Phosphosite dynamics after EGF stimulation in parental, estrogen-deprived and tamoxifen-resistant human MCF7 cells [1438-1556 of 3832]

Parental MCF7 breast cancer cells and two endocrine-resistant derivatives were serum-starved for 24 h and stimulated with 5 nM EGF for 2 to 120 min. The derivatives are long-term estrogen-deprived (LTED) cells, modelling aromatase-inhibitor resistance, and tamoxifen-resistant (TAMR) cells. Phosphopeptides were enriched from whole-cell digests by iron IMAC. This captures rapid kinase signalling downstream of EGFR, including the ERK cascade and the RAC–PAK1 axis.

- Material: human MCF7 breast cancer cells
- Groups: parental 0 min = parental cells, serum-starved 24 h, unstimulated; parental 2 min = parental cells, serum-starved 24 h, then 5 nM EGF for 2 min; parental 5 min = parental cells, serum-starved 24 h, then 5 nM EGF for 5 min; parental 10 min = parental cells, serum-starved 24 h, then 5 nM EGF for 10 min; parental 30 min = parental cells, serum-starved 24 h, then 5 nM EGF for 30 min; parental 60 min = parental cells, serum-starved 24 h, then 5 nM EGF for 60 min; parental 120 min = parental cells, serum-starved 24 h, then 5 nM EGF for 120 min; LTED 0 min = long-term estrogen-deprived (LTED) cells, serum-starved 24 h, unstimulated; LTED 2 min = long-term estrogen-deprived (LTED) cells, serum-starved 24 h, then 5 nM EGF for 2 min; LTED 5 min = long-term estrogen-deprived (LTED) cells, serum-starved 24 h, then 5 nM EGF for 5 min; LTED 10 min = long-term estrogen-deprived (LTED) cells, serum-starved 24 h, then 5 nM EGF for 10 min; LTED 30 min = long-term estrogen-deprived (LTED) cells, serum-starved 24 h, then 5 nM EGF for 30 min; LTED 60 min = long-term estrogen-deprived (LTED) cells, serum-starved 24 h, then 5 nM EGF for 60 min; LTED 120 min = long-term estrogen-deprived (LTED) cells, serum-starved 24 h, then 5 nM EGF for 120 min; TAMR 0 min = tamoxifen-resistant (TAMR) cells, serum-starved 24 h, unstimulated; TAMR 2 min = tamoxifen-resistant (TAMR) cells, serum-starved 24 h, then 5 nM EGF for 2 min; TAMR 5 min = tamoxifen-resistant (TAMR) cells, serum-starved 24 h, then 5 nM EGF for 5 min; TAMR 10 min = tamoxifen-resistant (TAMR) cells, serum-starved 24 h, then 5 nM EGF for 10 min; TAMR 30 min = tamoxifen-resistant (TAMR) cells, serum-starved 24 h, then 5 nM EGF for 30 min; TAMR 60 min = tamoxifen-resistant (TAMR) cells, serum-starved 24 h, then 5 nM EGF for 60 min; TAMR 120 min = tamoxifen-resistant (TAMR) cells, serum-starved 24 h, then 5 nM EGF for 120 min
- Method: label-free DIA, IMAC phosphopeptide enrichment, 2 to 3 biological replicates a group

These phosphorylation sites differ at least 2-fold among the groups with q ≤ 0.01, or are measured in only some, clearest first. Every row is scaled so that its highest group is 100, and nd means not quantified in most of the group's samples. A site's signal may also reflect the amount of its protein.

Gene name	Site	Protein id	Protein	parental 0 min	parental 2 min	parental 5 min	parental 10 min	parental 30 min	parental 60 min	parental 120 min	LTED 0 min	LTED 2 min	LTED 5 min	LTED 10 min	LTED 30 min	LTED 60 min	LTED 120 min	TAMR 0 min	TAMR 2 min	TAMR 5 min	TAMR 10 min	TAMR 30 min	TAMR 60 min	TAMR 120 min
MAPDA	S243	Q6DHV7	N6-Methyl-AMP deaminase	nd	nd	nd	16	nd	nd	21	73	79	87	100	83	96	90	38	40	38	45	47	48	41
VCL	S721	P18206	Vinculin	35	35	34	36	38	37	40	68	63	65	73	67	61	77	100	76	71	83	91	93	90
PCNT	S44	O95613	Pericentrin	37	24	64	45	31	33	33	32	29	65	73	31	25	30	41	69	88	100	45	41	31
CLIC3	S49	O95833	Chloride intracellular channel protein 3	87	87	77	78	77	72	100	5	nd	5	nd	nd	nd	nd	nd	nd	nd	nd	nd	nd	nd
STARD13	S314	Q9Y3M8	StAR-related lipid transfer protein 13	88	100	85	81	92	82	75	10	12	9	12	12	13	10	13	8	15	15	13	14	13
HARS2	S67	P49590	Histidine--tRNA ligase, mitochondrial	40	42	39	39	43	42	39	55	55	54	50	55	52	57	100	94	95	91	89	94	96
SPAG7	S114	O75391	Sperm-associated antigen 7	47	74	58	31	39	38	43	21	13	13	10	12	10	23	83	66	43	85	38	100	76
SHROOM3	S1497	Q8TF72	Protein Shroom3	93	86	nd	nd	90	100	95	nd	nd	nd	nd	nd	nd	nd	nd	10	nd	nd	60	nd	95
KSR1	S311	Q8IVT5	Kinase suppressor of Ras 1	100	60	53	65	83	85	85	18	16	10	11	11	nd	25	24	28	18	17	22	32	23
MAST4	S1419	O15021	Microtubule-associated serine/threonine-protein kinase 4	89	100	86	86	96	62	84	nd	nd	16	nd	13	nd	nd	nd	nd	nd	nd	nd	nd	nd
SYTL5	S211	Q8TDW5	Synaptotagmin-like protein 5	100	58	61	84	70	66	92	nd	nd	nd	nd	nd	nd	nd	22	25	9	nd	nd	12	18
RNF114	S202	Q9Y508	E3 ubiquitin-protein ligase RNF114	9	5	8	20	12	nd	11	70	49	84	65	65	64	36	28	78	100	68	59	34	31
EXOC2	S404	Q96KP1	Exocyst complex component 2	58	71	78	79	81	72	61	64	59	80	83	100	94	73	17	12	35	nd	39	28	nd
MLXIPL	S614	Q9NP71	Carbohydrate-responsive element-binding protein	89	83	75	72	87	95	100	nd	nd	nd	12	nd	nd	nd	nd	nd	nd	nd	nd	nd	nd
SDK1	S2097	Q7Z5N4	Protein sidekick-1	58	60	57	51	63	58	70	100	87	94	97	88	88	96	28	30	23	22	25	21	27
PPFIBP2	S387	Q8ND30	Liprin-beta-2	33	36	33	31	38	41	39	91	91	86	90	94	93	100	80	55	57	60	78	77	96
EIF4EBP2	S65	Q13542	Eukaryotic translation initiation factor 4E-binding protein 2	23	53	44	59	100	68	31	15	26	24	32	63	73	54	4	11	28	29	44	33	11
PLEKHA7	S604	Q6IQ23	Pleckstrin homology domain-containing family A member 7	nd	nd	nd	11	nd	nd	nd	21	36	36	28	27	26	18	65	65	32	100	88	60	66
MIGA2	S220	Q7L4E1	Mitoguardin 2	33	37	29	34	32	30	33	17	nd	nd	nd	12	nd	nd	100	86	61	69	100	76	79
IRS2	S1176	Q9Y4H2	Insulin receptor substrate 2	15	23	25	22	60	64	57	32	80	72	81	75	47	100	nd	nd	nd	3	nd	nd	9
MAGI1	S741	Q96QZ7	Membrane-associated guanylate kinase, WW and PDZ domain-containing protein 1	7	5	7	8	4	12	28	20	19	24	15	23	17	16	29	56	100	41	40	30	20
MCF2L	S578	O15068	Guanine nucleotide exchange factor DBS	nd	nd	nd	nd	nd	13	nd	81	79	100	71	79	66	54	13	nd	nd	nd	19	nd	42
PTPN13	S1082	Q12923	Tyrosine-protein phosphatase non-receptor type 13	15	16	17	15	13	14	17	67	83	100	59	84	70	71	23	94	42	47	28	23	56
KCTD15	S38	Q96SI1	BTB/POZ domain-containing protein KCTD15	93	100	67	95	95	76	87	28	25	34	25	37	30	28	18	30	22	20	21	20	15
GPRASP2	S328 and/or S330	Q96D09	G-protein coupled receptor-associated sorting protein 2	43	62	64	64	64	75	79	82	80	89	78	85	88	100	21	21	20	16	7	25	30
RELL1	S244	Q8IUW5	RELT-like protein 1	13	24	22	22	9	8	9	100	43	90	39	59	33	28	12	8	13	8	6	11	5
MSX2	S91	P35548	Homeobox protein MSX-2	70	61	55	60	66	70	73	63	61	58	66	62	67	100	16	13	30	20	24	26	30
MAP3K5	S1033	Q99683	Mitogen-activated protein kinase kinase kinase 5	28	28	26	29	26	26	28	100	95	100	73	91	97	88	13	15	17	14	14	15	nd
KCTD15	S35	Q96SI1	BTB/POZ domain-containing protein KCTD15	93	100	67	95	95	74	87	28	25	34	25	37	30	28	18	30	22	20	21	20	15
MARK2	S486	Q7KZI7	Serine/threonine-protein kinase MARK2	100	99	86	91	90	100	94	68	69	60	64	71	59	73	86	32	30	48	64	78	77
PLEKHA7	S612	Q6IQ23	Pleckstrin homology domain-containing family A member 7	21	23	14	19	14	24	13	70	97	68	73	78	100	96	57	40	34	35	36	54	26
ZFYVE1	S129	Q9HBF4	Zinc finger FYVE domain-containing protein 1	89	93	90	82	76	60	56	95	100	98	70	43	49	62	34	37	38	35	23	21	28
MAST4	S1467	O15021	Microtubule-associated serine/threonine-protein kinase 4	100	72	51	82	73	69	85	27	25	19	13	17	16	18	nd	11	nd	nd	nd	nd	nd
SUPT6H	S91	Q7KZ85	Transcription elongation factor SPT6	18	10	20	18	30	18	24	18	26	21	51	67	66	52	29	27	31	38	78	100	67
USP1	S327	O94782	Ubiquitin carboxyl-terminal hydrolase 1	31	30	43	23	22	37	33	77	48	100	36	64	94	43	nd	nd	nd	nd	nd	nd	7
USP43	S818	Q70EL4	Ubiquitin carboxyl-terminal hydrolase 43	22	19	11	4	16	15	15	45	7	35	22	28	33	5	55	100	94	52	50	48	30
ZNF687	S1118	Q8N1G0	Zinc finger protein 687	nd	nd	22	46	nd	12	7	9	nd	24	70	40	37	21	nd	34	80	100	64	41	21
ANKRD26	S11	Q9UPS8	Ankyrin repeat domain-containing protein 26	98	100	82	78	100	95	95	19	36	nd	nd	20	nd	nd	nd	18	22	16	nd	12	nd
SET	S7	Q01105	Protein SET	52	40	39	44	41	45	42	23	22	21	22	20	18	20	82	50	80	70	100	72	69
SNX17	S336	Q15036	Sorting nexin-17	100	72	92	78	52	42	95	20	33	30	25	29	nd	35	nd	18	8	nd	8	nd	19
PRKD1	S910	Q15139	Serine/threonine-protein kinase D1	64	61	54	56	57	50	55	63	60	71	65	63	88	100	15	53	49	12	11	nd	12
SAPCD2	S276	Q86UD0	Suppressor APC domain-containing protein 2	37	nd	nd	nd	nd	nd	nd	73	100	nd	nd	80	nd	50	nd	17	33	nd	nd	nd	22
DNAJB6	S15	O75190	DnaJ homolog subfamily B member 6	59	55	61	52	55	64	62	24	22	25	23	18	18	17	100	88	84	89	83	77	94
SVIL	S1322	O95425	Supervillin	11	12	17	30	27	31	23	51	44	54	62	67	85	60	20	100	32	42	49	42	34
TNS3	S332	Q68CZ2	Tensin-3	nd	nd	nd	nd	6	nd	nd	36	21	18	12	18	16	24	53	97	29	100	51	70	63
SH3BP2	S278	P78314	SH3 domain-binding protein 2	15	14	33	49	39	22	21	33	45	82	100	82	74	48	16	33	42	41	48	28	26
HDAC4	S266	P56524	Histone deacetylase 4	84	100	69	63	82	87	84	41	nd	40	30	33	34	46	37	nd	nd	nd	23	26	33
CUX1	S1455	P39880	Homeobox protein cut-like 1	nd	nd	32	nd	24	19	nd	5	nd	nd	32	7	nd	6	nd	100	nd	nd	33	nd	11
SKA3	S110	Q8IX90	Spindle and kinetochore-associated protein 3	47	53	63	77	85	81	79	52	57	63	80	77	100	89	20	22	36	50	51	50	35
PLEKHA7	S631	Q6IQ23	Pleckstrin homology domain-containing family A member 7	13	21	24	13	18	15	14	52	61	67	53	68	74	41	70	100	94	83	88	75	74
ASAP1	S843	Q9ULH1	Arf-GAP with SH3 domain, ANK repeat and PH domain-containing protein 1	10	15	28	25	20	10	8	39	61	76	100	74	63	49	27	16	42	48	42	34	31
ACBD5	S418	Q5T8D3	Acyl-CoA-binding domain-containing protein 5	18	nd	nd	38	34	30	nd	21	nd	nd	35	50	52	41	nd	32	37	58	97	100	nd
HACE1	S385	Q8IYU2	E3 ubiquitin-protein ligase HACE1	30	33	31	33	38	36	35	87	87	86	96	91	100	90	43	60	61	56	77	70	68
ACTN1	S91	P12814	Alpha-actinin-1	26	24	21	nd	nd	20	nd	36	35	37	33	39	40	32	95	100	77	85	81	85	75
TRIO	S2455 and/or S2459	O75962	Triple functional domain protein	16	23	77	86	25	13	20	30	40	86	85	65	56	47	32	83	100	78	56	39	30
MTCL2	S1541	O94964	Microtubule cross-linking factor 2	100	100	86	79	65	84	77	34	31	28	24	17	28	19	nd	9	6	8	11	nd	10
NHSL1	S1089	Q5SYE7	NHS-like protein 1	100	63	87	78	88	77	100	23	8	35	28	28	22	18	33	39	55	70	49	31	45
SLC4A7	S1176	Q9Y6M7	Sodium bicarbonate cotransporter 3	11	8	14	10	10	21	20	68	68	66	57	65	80	74	79	86	44	63	69	100	88
SIK2	S587	Q9H0K1	Serine/threonine-protein kinase SIK2	96	75	66	72	93	99	100	93	88	78	71	79	78	95	41	35	35	34	36	42	48
RBM10	S797	P98175	RNA-binding protein 10	49	46	43	51	57	50	49	35	32	32	36	45	50	45	86	84	83	81	93	100	84
ASH1L	S1231	Q9NR48	Histone-lysine N-methyltransferase ASH1L	100	55	53	90	66	31	33	11	11	33	nd	20	18	13	6	13	47	10	21	8	9
EML3	S197	Q32P44	Echinoderm microtubule-associated protein-like 3	20	nd	nd	nd	nd	45	nd	54	56	nd	nd	96	nd	100	3	10	18	26	20	14	7
MTUS1	S1224	Q9ULD2	Microtubule-associated tumor suppressor 1	29	29	34	30	29	30	21	83	100	81	95	81	82	77	35	68	70	48	51	43	43
MDC1	S1814	Q14676	Mediator of DNA damage checkpoint protein 1	nd	45	36	12	47	38	25	nd	nd	2	71	nd	nd	nd	51	79	100	84	74	59	57
CLCC1	S438	Q96S66	Chloride channel CLIC-like protein 1	30	36	53	65	46	34	32	31	36	53	70	77	63	39	34	59	100	92	98	81	46
PPP1R9B	S100	Q96SB3	Neurabin-2	14	13	18	29	7	10	10	13	14	24	27	17	25	12	26	58	100	61	31	10	14
NUFIP2	S572	Q7Z417	FMR1-interacting protein NUFIP2	100	91	80	86	79	56	75	44	44	43	14	41	37	40	9	12	26	20	25	22	7
NDRG2	S332	Q9UN36	Protein NDRG2	17	16	21	14	16	13	13	60	66	95	100	81	75	79	19	15	20	29	25	23	20
PFKL	S775	P17858	ATP-dependent 6-phosphofructokinase, liver type	nd	nd	nd	nd	nd	nd	nd	10	nd	nd	nd	17	nd	nd	nd	100	88	33	47	42	22
ARHGEF7	S694	Q14155	Rho guanine nucleotide exchange factor 7	nd	nd	nd	10	nd	13	3	11	nd	21	35	46	34	46	9	51	64	69	72	100	66
ALG3	S13	Q92685	Dol-P-Man:Man(5)GlcNAc(2)-PP-Dol alpha-1,3-mannosyltransferase	49	45	nd	43	39	38	42	10	5	nd	18	14	17	17	84	89	100	79	87	89	76
SPTBN1	S2169	Q01082	Spectrin beta chain, non-erythrocytic 1	62	59	87	75	87	83	100	55	67	69	62	75	72	77	21	12	20	19	18	19	20
ACIN1	S240	Q9UKV3	Apoptotic chromatin condensation inducer in the nucleus	10	19	19	22	46	40	26	24	24	21	25	48	55	43	18	25	22	25	73	100	62
ASMTL	S239	O95671	Probable bifunctional dTTP/UTP pyrophosphatase/methyltransferase protein	33	38	33	30	35	32	32	57	55	54	50	54	56	62	100	89	72	80	81	83	74
BSG	S362	P35613	Basigin	65	68	65	70	81	96	100	8	16	16	13	17	10	7	11	38	29	40	26	27	39
FHOD1	S523	Q9Y613	FH1/FH2 domain-containing protein 1	37	38	82	100	75	61	44	30	36	68	78	76	75	53	11	13	24	38	32	25	18
PDCD4	S76	Q53EL6	Programmed cell death protein 4	48	61	100	97	75	55	45	20	16	31	41	29	25	14	20	39	61	67	46	30	20
MAP3K2	S153	Q9Y2U5	Mitogen-activated protein kinase kinase kinase 2	32	39	33	28	28	32	36	49	64	72	65	62	60	55	75	84	100	72	65	67	64
TRPS1	S830	Q9UHF7	Zinc finger transcription factor Trps1	67	63	62	65	56	60	74	86	83	100	81	73	62	90	17	24	27	8	33	10	11
ACIN1	S243	Q9UKV3	Apoptotic chromatin condensation inducer in the nucleus	10	19	19	22	46	40	26	24	24	21	25	48	55	43	18	25	22	25	73	100	62
TBX2	S653 and/or S657	Q13207	T-box transcription factor TBX2	100	81	72	69	81	82	90	88	86	80	75	59	58	84	41	25	23	23	19	20	27
ZNF106	S861	Q9H2Y7	Zinc finger protein 106	60	46	96	23	100	64	53	8	7	6	10	11	12	6	30	19	38	11	15	15	17
SIPA1L1	S1433	O43166	Signal-induced proliferation-associated 1-like protein 1	41	38	37	35	42	41	36	100	62	80	63	84	83	84	27	21	26	28	26	48	58
STIM2	S697	Q9P246	Stromal interaction molecule 2	nd	nd	72	68	35	nd	nd	nd	41	98	100	62	58	36	18	38	86	98	66	57	32
MTCL2	S1558	O94964	Microtubule cross-linking factor 2	36	42	80	100	47	40	40	nd	29	63	87	73	53	31	nd	25	nd	29	27	17	nd
IRS1	S270	P35568	Insulin receptor substrate 1	24	66	100	51	32	33	28	10	23	27	23	19	17	14	12	28	51	39	32	23	14
ANLN	S485	Q9NQW6	Anillin	nd	7	11	8	nd	nd	nd	nd	nd	nd	nd	nd	nd	nd	nd	92	100	43	40	15	8
LIMCH1	S718	Q9UPQ0	LIM and calponin homology domains-containing protein 1	6	15	18	8	27	15	12	57	61	74	70	72	65	67	58	46	77	100	96	87	80
MTMR10	S607	Q9NXD2	Myotubularin-related protein 10	11	14	17	15	17	17	16	54	100	99	46	89	63	54	24	67	68	42	38	32	29
SMCR8	S489	Q8TEV9	Guanine nucleotide exchange protein SMCR8	nd	7	9	nd	10	14	nd	11	nd	nd	nd	4	nd	nd	48	100	60	49	56	56	54
TNRC6B	S1432	Q9UPQ9	Trinucleotide repeat-containing gene 6B protein	96	89	89	85	100	96	79	84	77	56	72	80	76	84	50	21	23	27	31	30	36
BLTP1	S2287	Q2LD37	Bridge-like lipid transfer protein family member 1	65	83	79	77	76	100	72	87	78	91	83	77	88	79	nd	nd	7	12	nd	5	nd
COPS5	S284	Q92905	COP9 signalosome complex subunit 5	nd	10	nd	8	22	12	17	57	59	92	100	65	66	67	54	33	70	96	65	57	59
LBR	S99	Q14739	Delta(14)-sterol reductase LBR	36	13	30	25	33	38	44	92	64	88	61	71	85	86	79	61	87	100	84	60	70
PRKCD	S304	Q05655	Protein kinase C delta type	nd	nd	3	4	nd	nd	nd	4	nd	5	10	6	5	nd	nd	11	100	20	9	6	4
ARL3	S5	P36405	ADP-ribosylation factor-like protein 3	34	21	18	22	24	24	25	62	42	40	30	39	36	38	41	83	100	25	32	30	29
RASEF	S377	Q8IZ41	Ras and EF-hand domain-containing protein	39	39	40	36	39	38	41	98	96	92	100	86	95	99	48	21	19	32	32	39	45
BOD1L1	S635	Q8NFC6	Biorientation of chromosomes in cell division protein 1-like 1	9	10	23	40	22	15	12	11	10	45	68	52	41	24	21	63	100	88	80	54	26
PLEKHO1	S271	Q53GL0	Pleckstrin homology domain-containing family O member 1	100	59	56	75	77	62	86	31	nd	9	24	19	32	56	9	nd	nd	nd	nd	10	nd
C1orf226	S73	A1L170	Uncharacterized protein C1orf226	99	100	nd	56	56	69	83	9	nd	nd	nd	nd	nd	nd	nd	nd	nd	nd	nd	nd	nd
SPEN	S946 and/or S947	Q96T58	Msx2-interacting protein	nd	nd	21	20	nd	nd	nd	nd	nd	70	67	24	8	nd	8	44	100	87	41	19	8
SLC20A1	S277	Q8WUM9	Sodium-dependent phosphate transporter 1	27	24	30	25	25	43	58	100	95	99	77	58	97	96	21	28	38	22	20	15	16
ENTREP3	S493	P81408	Protein ENTREP3	75	67	56	63	62	100	75	32	37	34	42	30	35	50	24	13	23	11	24	21	31
MKI67	S125	P46013	Proliferation marker protein Ki-67	nd	nd	nd	31	nd	nd	6	10	11	31	75	21	16	17	11	17	42	70	100	35	11
GTF3C1	S1253	Q12789	General transcription factor 3C polypeptide 1	24	28	50	22	33	21	nd	65	91	80	94	94	100	85	nd	6	nd	nd	11	nd	nd
PTPN21	S590	Q16825	Tyrosine-protein phosphatase non-receptor type 21	77	100	88	89	96	100	91	nd	nd	12	nd	nd	nd	nd	nd	nd	nd	nd	nd	nd	nd
LRRFIP1	S581	Q32MZ4	Leucine-rich repeat flightless-interacting protein 1	24	23	23	24	26	23	23	37	35	36	37	40	39	40	96	100	94	89	93	94	85
LIMA1	S604	Q9UHB6	LIM domain and actin-binding protein 1	nd	nd	14	20	14	nd	nd	38	42	59	100	73	70	52	20	36	65	70	46	42	22
STK35	Y421	Q8TDR2	Serine/threonine-protein kinase 35	nd	nd	nd	nd	93	97	100	nd	nd	nd	57	32	55	nd	nd	21	nd	nd	nd	nd	nd
PROSER2	S212	Q86WR7	Proline and serine-rich protein 2	nd	18	36	39	19	9	10	21	39	63	76	48	48	23	16	36	80	100	60	37	28
MADD	S813	Q8WXG6	MAP kinase-activating death domain protein	20	28	38	24	18	20	23	50	74	99	51	60	57	49	56	100	89	78	68	51	63
DIP2B	S203	Q9P265	Disco-interacting protein 2 homolog B	36	25	23	37	35	51	42	64	66	54	68	100	88	80	36	17	nd	nd	38	nd	46
STAU2	T488 and/or S492	Q9NUL3	Double-stranded RNA-binding protein Staufen homolog 2	10	15	46	59	24	10	12	23	29	82	100	68	42	24	15	35	61	47	25	18	13
RAF1	S642	P04049	RAF proto-oncogene serine/threonine-protein kinase	6	9	31	55	27	12	nd	17	14	32	72	87	100	19	nd	48	48	46	22	20	14
OSBP	S389	P22059	Oxysterol-binding protein 1	20	26	25	31	24	22	29	29	30	29	38	26	23	24	87	89	72	83	84	93	100
BRIP1	S990	Q9BX63	Fanconi anemia group J protein	79	69	68	64	77	75	81	94	83	92	88	86	93	100	41	29	28	34	35	35	34
PLEKHF1	S227	Q96S99	Pleckstrin homology domain-containing family F member 1	28	7	10	18	6	12	9	32	48	39	21	37	26	26	55	66	70	64	60	100	93
TNKS1BP1	S221	Q9C0C2	182 kDa tankyrase-1-binding protein	14	6	10	14	9	6	9	12	nd	8	nd	nd	nd	7	43	100	67	42	22	11	12
DOCK5	S1766	Q9H7D0	Dedicator of cytokinesis protein 5	32	39	41	25	32	34	37	54	60	66	51	50	50	54	100	97	76	73	90	85	99